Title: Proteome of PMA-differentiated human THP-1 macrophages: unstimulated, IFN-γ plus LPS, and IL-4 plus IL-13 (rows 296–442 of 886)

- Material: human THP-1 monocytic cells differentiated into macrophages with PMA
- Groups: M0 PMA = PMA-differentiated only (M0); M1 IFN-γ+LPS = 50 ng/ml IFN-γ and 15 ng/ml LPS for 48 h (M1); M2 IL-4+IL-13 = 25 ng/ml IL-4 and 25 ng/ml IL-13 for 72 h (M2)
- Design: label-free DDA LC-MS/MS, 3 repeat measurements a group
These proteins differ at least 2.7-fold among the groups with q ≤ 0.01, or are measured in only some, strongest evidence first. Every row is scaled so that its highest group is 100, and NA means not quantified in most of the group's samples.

- CSTB, Cystatin-B — M0 PMA = 34, M1 IFN-γ+LPS = 80, M2 IL-4+IL-13 = 100
- RIGI, Antiviral innate immune response receptor RIG-I — M0 PMA = 45, M1 IFN-γ+LPS = 100, M2 IL-4+IL-13 = 34
- DHRS7, Dehydrogenase/reductase SDR family member 7 — M0 PMA = 26, M1 IFN-γ+LPS = 53, M2 IL-4+IL-13 = 100
- EMG1, Ribosomal RNA small subunit methyltransferase NEP1 — M0 PMA = 100, M1 IFN-γ+LPS = 16, M2 IL-4+IL-13 = 37
- RGCC, Regulator of cell cycle RGCC — M0 PMA = 37, M1 IFN-γ+LPS = 24, M2 IL-4+IL-13 = 100
- ISCU, Iron-sulfur cluster assembly enzyme ISCU — M0 PMA = 19, M1 IFN-γ+LPS = 49, M2 IL-4+IL-13 = 100
- CHCHD2, Coiled-coil-helix-coiled-coil-helix domain-containing protein 2 — M0 PMA = 54, M1 IFN-γ+LPS = 28, M2 IL-4+IL-13 = 100
- IFI16, Gamma-interferon-inducible protein 16 — M0 PMA = 34, M1 IFN-γ+LPS = 100, M2 IL-4+IL-13 = 31
- BCAP29, B-cell receptor-associated protein 29 — M0 PMA = 10, M1 IFN-γ+LPS = 100, M2 IL-4+IL-13 = 27
- ANXA5, Annexin A5 — M0 PMA = 33, M1 IFN-γ+LPS = 100, M2 IL-4+IL-13 = 79
- THEMIS2, Protein THEMIS2 — M0 PMA = 22, M1 IFN-γ+LPS = 100, M2 IL-4+IL-13 = 24
- XRCC1, DNA repair protein XRCC1 — M0 PMA = 100, M1 IFN-γ+LPS = 19, M2 IL-4+IL-13 = 23
- COL6A1, Collagen alpha-1(VI) chain — M0 PMA = 35, M1 IFN-γ+LPS = 19, M2 IL-4+IL-13 = 100
- C1orf122, Uncharacterized protein C1orf122 — M0 PMA = 100, M1 IFN-γ+LPS = 28, M2 IL-4+IL-13 = 16
- STIP1, Stress-induced-phosphoprotein 1 — M0 PMA = 34, M1 IFN-γ+LPS = 59, M2 IL-4+IL-13 = 100
- TRIM56, E3 ubiquitin-protein ligase TRIM56 — M0 PMA = 35, M1 IFN-γ+LPS = 100, M2 IL-4+IL-13 = 14
- CEP43, Centrosomal protein 43 — M0 PMA = 100, M1 IFN-γ+LPS = 29, M2 IL-4+IL-13 = 9
- PARP9, Protein mono-ADP-ribosyltransferase PARP9 — M0 PMA = 42, M1 IFN-γ+LPS = 100, M2 IL-4+IL-13 = 25
- PLCB2, 1-phosphatidylinositol 4,5-bisphosphate phosphodiesterase beta-2 — M0 PMA = 26, M1 IFN-γ+LPS = 35, M2 IL-4+IL-13 = 100
- NUDT1, Oxidized purine nucleoside triphosphate hydrolase — M0 PMA = 100, M1 IFN-γ+LPS = 16, M2 IL-4+IL-13 = 30
- RFC5, Replication factor C subunit 5 — M0 PMA = 100, M1 IFN-γ+LPS = 21, M2 IL-4+IL-13 = 17
- GTPBP2, GTP-binding protein 2 — M0 PMA = 10, M1 IFN-γ+LPS = 100, M2 IL-4+IL-13 = 15
- IRF9, Interferon regulatory factor 9 — M0 PMA = 70, M1 IFN-γ+LPS = 100, M2 IL-4+IL-13 = 10
- GATAD2A, Transcriptional repressor p66-alpha — M0 PMA = 100, M1 IFN-γ+LPS = 31, M2 IL-4+IL-13 = 22
- PSIP1, PC4 and SFRS1-interacting protein — M0 PMA = 100, M1 IFN-γ+LPS = 41, M2 IL-4+IL-13 = 30
- CBFB, Core-binding factor subunit beta — M0 PMA = 100, M1 IFN-γ+LPS = 44, M2 IL-4+IL-13 = 23
- RBM17, Splicing factor 45 — M0 PMA = 100, M1 IFN-γ+LPS = 14, M2 IL-4+IL-13 = 19
- SMN1, Survival motor neuron protein — M0 PMA = 100, M1 IFN-γ+LPS = 11, M2 IL-4+IL-13 = 64
- CYBA, Cytochrome b-245 light chain — M0 PMA = 65, M1 IFN-γ+LPS = 100, M2 IL-4+IL-13 = 29
- PDLIM1, PDZ and LIM domain protein 1 — M0 PMA = 100, M1 IFN-γ+LPS = 46, M2 IL-4+IL-13 = 23
- LGALS3, Galectin-3 — M0 PMA = 34, M1 IFN-γ+LPS = 56, M2 IL-4+IL-13 = 100
- SDF4, 45 kDa calcium-binding protein — M0 PMA = 100, M1 IFN-γ+LPS = NA, M2 IL-4+IL-13 = 11
- LASP1, LIM and SH3 domain protein 1 — M0 PMA = 35, M1 IFN-γ+LPS = 76, M2 IL-4+IL-13 = 100
- ELL, RNA polymerase II elongation factor ELL — M0 PMA = 100, M1 IFN-γ+LPS = 77, M2 IL-4+IL-13 = 12
- HLA-A, HLA class I histocompatibility antigen, A alpha chain — M0 PMA = 35, M1 IFN-γ+LPS = 100, M2 IL-4+IL-13 = 49
- HAT1, Histone acetyltransferase type B catalytic subunit — M0 PMA = 100, M1 IFN-γ+LPS = 39, M2 IL-4+IL-13 = 17
- CTH, Cystathionine gamma-lyase — M0 PMA = 8, M1 IFN-γ+LPS = 58, M2 IL-4+IL-13 = 100
- NINJ1, Ninjurin-1 — M0 PMA = NA, M1 IFN-γ+LPS = 100, M2 IL-4+IL-13 = 7
- MORC3, MORC family CW-type zinc finger protein 3 — M0 PMA = 91, M1 IFN-γ+LPS = 100, M2 IL-4+IL-13 = 17
- RAP1A, Ras-related protein Rap-1A — M0 PMA = 27, M1 IFN-γ+LPS = 55, M2 IL-4+IL-13 = 100
- IFT25, Intraflagellar transport protein 25 homolog — M0 PMA = 100, M1 IFN-γ+LPS = 88, M2 IL-4+IL-13 = 24
- TMEM33, Transmembrane protein 33 — M0 PMA = 29, M1 IFN-γ+LPS = 63, M2 IL-4+IL-13 = 100
- EXOSC9, Exosome complex component RRP45 — M0 PMA = 100, M1 IFN-γ+LPS = 18, M2 IL-4+IL-13 = 56
- APLP2, Amyloid beta precursor like protein 2 — M0 PMA = 26, M1 IFN-γ+LPS = 20, M2 IL-4+IL-13 = 100
- ACSL5, Long-chain-fatty-acid--CoA ligase 5 — M0 PMA = 28, M1 IFN-γ+LPS = 100, M2 IL-4+IL-13 = 44
- PALM2AKAP2, PALM2-AKAP2 fusion protein — M0 PMA = 46, M1 IFN-γ+LPS = 100, M2 IL-4+IL-13 = 13
- GALM, Galactose mutarotase — M0 PMA = 27, M1 IFN-γ+LPS = 100, M2 IL-4+IL-13 = 45
- ARSB, Arylsulfatase B — M0 PMA = 100, M1 IFN-γ+LPS = 25, M2 IL-4+IL-13 = 18
- SMC4, Structural maintenance of chromosomes protein 4 — M0 PMA = 100, M1 IFN-γ+LPS = 12, M2 IL-4+IL-13 = 9
- NMI, N-myc-interactor — M0 PMA = 78, M1 IFN-γ+LPS = 100, M2 IL-4+IL-13 = 25
- ENDOD1, Endonuclease domain-containing 1 protein — M0 PMA = 10, M1 IFN-γ+LPS = 100, M2 IL-4+IL-13 = NA
- MVP, Major vault protein — M0 PMA = 36, M1 IFN-γ+LPS = 100, M2 IL-4+IL-13 = 54
- ILK, Scaffold protein ILK — M0 PMA = 28, M1 IFN-γ+LPS = 87, M2 IL-4+IL-13 = 100
- POLR2L, DNA-directed RNA polymerases I, II, and III subunit RPABC5 — M0 PMA = 100, M1 IFN-γ+LPS = 26, M2 IL-4+IL-13 = 16
- CTBP2, C-terminal-binding protein 2 — M0 PMA = 100, M1 IFN-γ+LPS = 10, M2 IL-4+IL-13 = 18
- SLC20A1, Sodium-dependent phosphate transporter 1 — M0 PMA = 22, M1 IFN-γ+LPS = 14, M2 IL-4+IL-13 = 100
- CTSB, Cathepsin B — M0 PMA = 36, M1 IFN-γ+LPS = 65, M2 IL-4+IL-13 = 100
- EGLN1, Egl nine homolog 1 — M0 PMA = 100, M1 IFN-γ+LPS = 31, M2 IL-4+IL-13 = 8
- NFKB2, Nuclear factor NF-kappa-B p100 subunit — M0 PMA = 33, M1 IFN-γ+LPS = 100, M2 IL-4+IL-13 = 33
- ARPP19, cAMP-regulated phosphoprotein 19 — M0 PMA = 84, M1 IFN-γ+LPS = 16, M2 IL-4+IL-13 = 100
- DDX18, ATP-dependent RNA helicase DDX18 — M0 PMA = 100, M1 IFN-γ+LPS = 23, M2 IL-4+IL-13 = 55
- RADX, RPA-related protein RADX — M0 PMA = 58, M1 IFN-γ+LPS = 100, M2 IL-4+IL-13 = 22
- SMC2, Structural maintenance of chromosomes protein 2 — M0 PMA = 100, M1 IFN-γ+LPS = 42, M2 IL-4+IL-13 = 28
- CD82, CD82 antigen — M0 PMA = 57, M1 IFN-γ+LPS = 100, M2 IL-4+IL-13 = 28
- DDX21, Nucleolar RNA helicase 2 — M0 PMA = 100, M1 IFN-γ+LPS = 37, M2 IL-4+IL-13 = 48
- FMNL2, Formin-like protein 2 — M0 PMA = 22, M1 IFN-γ+LPS = 100, M2 IL-4+IL-13 = 79
- POLDIP3, Polymerase delta-interacting protein 3 — M0 PMA = 100, M1 IFN-γ+LPS = 40, M2 IL-4+IL-13 = 26
- BCAP31, B-cell receptor-associated protein 31 — M0 PMA = 33, M1 IFN-γ+LPS = 74, M2 IL-4+IL-13 = 100
- POGZ, Pogo transposable element with ZNF domain — M0 PMA = 100, M1 IFN-γ+LPS = 24, M2 IL-4+IL-13 = 15
- NCAPD2, Condensin complex subunit 1 — M0 PMA = 100, M1 IFN-γ+LPS = 23, M2 IL-4+IL-13 = 11
- TRIP10, Cdc42-interacting protein 4 — M0 PMA = 22, M1 IFN-γ+LPS = 100, M2 IL-4+IL-13 = 90
- CNP, 2',3'-cyclic-nucleotide 3'-phosphodiesterase — M0 PMA = 41, M1 IFN-γ+LPS = 100, M2 IL-4+IL-13 = 32
- IFI35, Interferon-induced 35 kDa protein — M0 PMA = 46, M1 IFN-γ+LPS = 100, M2 IL-4+IL-13 = 24
- LCP1, Plastin-2 — M0 PMA = 37, M1 IFN-γ+LPS = 67, M2 IL-4+IL-13 = 100
- NT5DC1, 5'-nucleotidase domain-containing protein 1 — M0 PMA = 100, M1 IFN-γ+LPS = 25, M2 IL-4+IL-13 = 13
- RAB43, Ras-related protein Rab-43 — M0 PMA = 18, M1 IFN-γ+LPS = 100, M2 IL-4+IL-13 = 47
- BASP1, Brain acid soluble protein 1 — M0 PMA = 37, M1 IFN-γ+LPS = 100, M2 IL-4+IL-13 = 67
- BYSL, Bystin — M0 PMA = 100, M1 IFN-γ+LPS = NA, M2 IL-4+IL-13 = 9
- SCAF11, Protein SCAF11 — M0 PMA = 100, M1 IFN-γ+LPS = 21, M2 IL-4+IL-13 = 38
- C5AR1, C5a anaphylatoxin chemotactic receptor 1 — M0 PMA = 17, M1 IFN-γ+LPS = 100, M2 IL-4+IL-13 = 44
- ITGA3, Integrin alpha-3 — M0 PMA = 9, M1 IFN-γ+LPS = 66, M2 IL-4+IL-13 = 100
- CYB5R2, NADH-cytochrome b5 reductase 2 — M0 PMA = 13, M1 IFN-γ+LPS = 100, M2 IL-4+IL-13 = 42
- SDCBP, Syntenin-1 — M0 PMA = 100, M1 IFN-γ+LPS = 60, M2 IL-4+IL-13 = 33
- PHAX, Phosphorylated adapter RNA export protein — M0 PMA = 100, M1 IFN-γ+LPS = 37, M2 IL-4+IL-13 = 9
- ANP32E, Acidic leucine-rich nuclear phosphoprotein 32 family member E — M0 PMA = 100, M1 IFN-γ+LPS = 53, M2 IL-4+IL-13 = 29
- RAB8B, Ras-related protein Rab-8B — M0 PMA = 31, M1 IFN-γ+LPS = 100, M2 IL-4+IL-13 = 61
- HSF1, Heat shock factor protein 1 — M0 PMA = 100, M1 IFN-γ+LPS = 35, M2 IL-4+IL-13 = 18
- PPP1R18, Phostensin — M0 PMA = 22, M1 IFN-γ+LPS = 100, M2 IL-4+IL-13 = 62
- CHST11, Carbohydrate sulfotransferase 11 — M0 PMA = 24, M1 IFN-γ+LPS = 40, M2 IL-4+IL-13 = 100
- MYO5A, Unconventional myosin-Va — M0 PMA = 19, M1 IFN-γ+LPS = 100, M2 IL-4+IL-13 = 97
- MSH2, DNA mismatch repair protein Msh2 — M0 PMA = 100, M1 IFN-γ+LPS = 23, M2 IL-4+IL-13 = 16
- SMC1A, Structural maintenance of chromosomes protein 1A — M0 PMA = 100, M1 IFN-γ+LPS = 37, M2 IL-4+IL-13 = 28
- DAB2, Disabled homolog 2 — M0 PMA = 60, M1 IFN-γ+LPS = 23, M2 IL-4+IL-13 = 100
- ASF1A, Histone chaperone ASF1A — M0 PMA = 100, M1 IFN-γ+LPS = 21, M2 IL-4+IL-13 = 23
- RCC2, Protein RCC2 — M0 PMA = 100, M1 IFN-γ+LPS = 34, M2 IL-4+IL-13 = 35
- PPAN, Suppressor of SWI4 1 homolog — M0 PMA = 100, M1 IFN-γ+LPS = 12, M2 IL-4+IL-13 = 45
- DPF2, Zinc finger protein ubi-d4 — M0 PMA = 100, M1 IFN-γ+LPS = 20, M2 IL-4+IL-13 = 20
- COL9A2, Collagen alpha-2(IX) chain — M0 PMA = 100, M1 IFN-γ+LPS = 9, M2 IL-4+IL-13 = 9
- ADD1, Alpha-adducin — M0 PMA = 100, M1 IFN-γ+LPS = 32, M2 IL-4+IL-13 = 22
- GTF2B, Transcription initiation factor IIB — M0 PMA = 100, M1 IFN-γ+LPS = 87, M2 IL-4+IL-13 = 26
- HERC4, Probable E3 ubiquitin-protein ligase HERC4 — M0 PMA = 23, M1 IFN-γ+LPS = 100, M2 IL-4+IL-13 = 33
- PNPT1, Polyribonucleotide nucleotidyltransferase 1, mitochondrial — M0 PMA = 44, M1 IFN-γ+LPS = 100, M2 IL-4+IL-13 = 35
- SAMD9L, Sterile alpha motif domain-containing protein 9-like — M0 PMA = 23, M1 IFN-γ+LPS = 100, M2 IL-4+IL-13 = 23
- NUP50, Nuclear pore complex protein Nup50 — M0 PMA = 100, M1 IFN-γ+LPS = 29, M2 IL-4+IL-13 = 31
- RRBP1, Ribosome-binding protein 1 — M0 PMA = 36, M1 IFN-γ+LPS = 100, M2 IL-4+IL-13 = 45
- TRIP13, Pachytene checkpoint protein 2 homolog — M0 PMA = 100, M1 IFN-γ+LPS = 14, M2 IL-4+IL-13 = NA
- IGF2R, Cation-independent mannose-6-phosphate receptor — M0 PMA = 73, M1 IFN-γ+LPS = 24, M2 IL-4+IL-13 = 100
- MTA2, Metastasis-associated protein MTA2 — M0 PMA = 100, M1 IFN-γ+LPS = 42, M2 IL-4+IL-13 = 36
- PPP2R5C, Serine/threonine-protein phosphatase 2A 56 kDa regulatory subunit gamma isoform — M0 PMA = 100, M1 IFN-γ+LPS = 39, M2 IL-4+IL-13 = 12
- RNASEH2C, Ribonuclease H2 subunit C — M0 PMA = 100, M1 IFN-γ+LPS = 22, M2 IL-4+IL-13 = 19
- CRIP1, Cysteine-rich protein 1 — M0 PMA = 100, M1 IFN-γ+LPS = 39, M2 IL-4+IL-13 = 26
- AGTRAP, Type-1 angiotensin II receptor-associated protein — M0 PMA = 41, M1 IFN-γ+LPS = 100, M2 IL-4+IL-13 = 23
- ITPRIP, Inositol 1,4,5-trisphosphate receptor-interacting protein — M0 PMA = 19, M1 IFN-γ+LPS = 100, M2 IL-4+IL-13 = 71
- PDPR, Pyruvate dehydrogenase phosphatase regulatory subunit, mitochondrial — M0 PMA = 21, M1 IFN-γ+LPS = 52, M2 IL-4+IL-13 = 100
- DNAJC8, DnaJ homolog subfamily C member 8 — M0 PMA = 100, M1 IFN-γ+LPS = 41, M2 IL-4+IL-13 = 30
- LIMK2, LIM domain kinase 2 — M0 PMA = 24, M1 IFN-γ+LPS = 100, M2 IL-4+IL-13 = 12
- DNTTIP2, Deoxynucleotidyltransferase terminal-interacting protein 2 — M0 PMA = 100, M1 IFN-γ+LPS = 46, M2 IL-4+IL-13 = 10
- ITGAX, Integrin alpha-X — M0 PMA = 32, M1 IFN-γ+LPS = 74, M2 IL-4+IL-13 = 100
- AFAP1, Actin filament-associated protein 1 — M0 PMA = NA, M1 IFN-γ+LPS = 7, M2 IL-4+IL-13 = 100
- MEF2C, Myocyte-specific enhancer factor 2C — M0 PMA = 100, M1 IFN-γ+LPS = 16, M2 IL-4+IL-13 = 21
- DNAAF10, Dynein axonemal assembly factor 10 — M0 PMA = 100, M1 IFN-γ+LPS = 15, M2 IL-4+IL-13 = 25
- JUNB, Transcription factor JunB — M0 PMA = 100, M1 IFN-γ+LPS = 90, M2 IL-4+IL-13 = 19
- SLC2A1, Solute carrier family 2, facilitated glucose transporter member 1 — M0 PMA = 35, M1 IFN-γ+LPS = 90, M2 IL-4+IL-13 = 100
- BPNT2, Golgi-resident adenosine 3',5'-bisphosphate 3'-phosphatase — M0 PMA = 40, M1 IFN-γ+LPS = 12, M2 IL-4+IL-13 = 100
- SPI1, Transcription factor PU.1 — M0 PMA = 100, M1 IFN-γ+LPS = 17, M2 IL-4+IL-13 = 17
- AK4, Adenylate kinase 4, mitochondrial — M0 PMA = 22, M1 IFN-γ+LPS = 100, M2 IL-4+IL-13 = 16
- HINT3, Adenosine 5'-monophosphoramidase HINT3 — M0 PMA = 20, M1 IFN-γ+LPS = 100, M2 IL-4+IL-13 = 78
- SLC39A14, Metal cation symporter ZIP14 — M0 PMA = 14, M1 IFN-γ+LPS = 100, M2 IL-4+IL-13 = 18
- RAB5A, Ras-related protein Rab-5A — M0 PMA = 27, M1 IFN-γ+LPS = 100, M2 IL-4+IL-13 = 82
- EXOSC8, Exosome complex component RRP43 — M0 PMA = 100, M1 IFN-γ+LPS = 43, M2 IL-4+IL-13 = 19
- MYO6, Unconventional myosin-VI — M0 PMA = 36, M1 IFN-γ+LPS = 59, M2 IL-4+IL-13 = 100
- PFKFB4, 6-phosphofructo-2-kinase/fructose-2,6-bisphosphatase 4 — M0 PMA = 27, M1 IFN-γ+LPS = 100, M2 IL-4+IL-13 = 83
- C1orf50, Uncharacterized protein C1orf50 — M0 PMA = 100, M1 IFN-γ+LPS = 38, M2 IL-4+IL-13 = 29
- IRF7, Interferon regulatory factor 7 — M0 PMA = 100, M1 IFN-γ+LPS = NA, M2 IL-4+IL-13 = 15
- RFC4, Replication factor C subunit 4 — M0 PMA = 100, M1 IFN-γ+LPS = 33, M2 IL-4+IL-13 = 28
- CFL2, Cofilin-2 — M0 PMA = 7, M1 IFN-γ+LPS = 87, M2 IL-4+IL-13 = 100
- STX12, Syntaxin-12 — M0 PMA = 30, M1 IFN-γ+LPS = 100, M2 IL-4+IL-13 = 77
- RRP1B, Ribosomal RNA processing protein 1 homolog B — M0 PMA = 100, M1 IFN-γ+LPS = 16, M2 IL-4+IL-13 = 88
- CASP4, Caspase-4 — M0 PMA = 15, M1 IFN-γ+LPS = 100, M2 IL-4+IL-13 = 15
- RHBDF2, Inactive rhomboid protein 2 — M0 PMA = 15, M1 IFN-γ+LPS = 100, M2 IL-4+IL-13 = 67
- FCAR, Immunoglobulin alpha Fc receptor — M0 PMA = 14, M1 IFN-γ+LPS = 100, M2 IL-4+IL-13 = 72
- POLD1, DNA polymerase delta catalytic subunit — M0 PMA = 100, M1 IFN-γ+LPS = 18, M2 IL-4+IL-13 = 18
- PHC2, Polyhomeotic-like protein 2 — M0 PMA = 100, M1 IFN-γ+LPS = 61, M2 IL-4+IL-13 = 25
- CDC37L1, Hsp90 co-chaperone Cdc37-like 1 — M0 PMA = 20, M1 IFN-γ+LPS = 31, M2 IL-4+IL-13 = 100
- RALA, Ras-related protein Ral-A — M0 PMA = 32, M1 IFN-γ+LPS = 100, M2 IL-4+IL-13 = 21
- NOLC1, Nucleolar and coiled-body phosphoprotein 1 — M0 PMA = 100, M1 IFN-γ+LPS = 27, M2 IL-4+IL-13 = 40
- FCHSD1, F-BAR and double SH3 domains protein 1 — M0 PMA = 23, M1 IFN-γ+LPS = 100, M2 IL-4+IL-13 = 79